## Fatty acids, bile acids and related metabolites in human stool across Crohn's disease, ulcerative colitis and non-IBD controls

Stool from patients with Crohn's disease or ulcerative colitis and from non-IBD controls was analysed by reversed-phase LC-MS in negative ion mode, which captures free fatty acids, bile acids and other acidic lipids. Primary bile acids made by the liver are converted by gut bacteria into secondary forms, so their balance in stool reflects microbial activity. Samples came from a US clinic cohort and a Dutch validation cohort.

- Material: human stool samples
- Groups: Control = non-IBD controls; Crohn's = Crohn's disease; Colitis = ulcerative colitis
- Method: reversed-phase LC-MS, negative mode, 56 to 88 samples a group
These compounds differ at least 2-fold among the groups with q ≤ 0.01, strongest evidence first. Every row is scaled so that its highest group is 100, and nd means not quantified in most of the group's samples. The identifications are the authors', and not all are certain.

metabolite	Control	Crohn's	Colitis
Urobilin	100	<1	9
alpha-Muricholic acid	4	100	18
Docosapentaenoic acid	9	100	33
Eicosatrienoic acid	9	100	32
Cholic acid	5	100	9
Undecanedioic acid	100	25	39
Sebacic acid	100	21	26
Adrenic acid	18	100	58
Azelaic acid	100	31	38
Dodecanedioic acid	100	32	37
2-Hydroxymyristic acid	100	28	57
Taurochenodeoxycholic acid	18	100	32
2-Hydroxyhexadecanoic acid	100	23	49
alpha-Linolenic acid	100	44	31
Glycoursodeoxycholic acid	29	100	77
Docosahexaenoic acid	38	100	71
Arachidonic acid	45	100	96
Maslinic acid	100	40	66
Oleic acid	100	37	45
N-Acetyltyrosine	100	45	44
4-Hydroxyphenylacetic acid	40	74	100

Urobilin is lowest in Crohn's disease and also reduced in ulcerative colitis relative to controls. Primary or conjugated bile acids such as cholic, taurochenodeoxycholic and alpha-muricholic acid peak in Crohn's disease, as do several polyunsaturated fatty acids including docosapentaenoic, eicosatrienoic and adrenic acid, though alpha-linolenic acid is highest in controls. Dicarboxylic acids (undecanedioic, sebacic, azelaic, dodecanedioic) and hydroxylated fatty acids are instead highest in controls.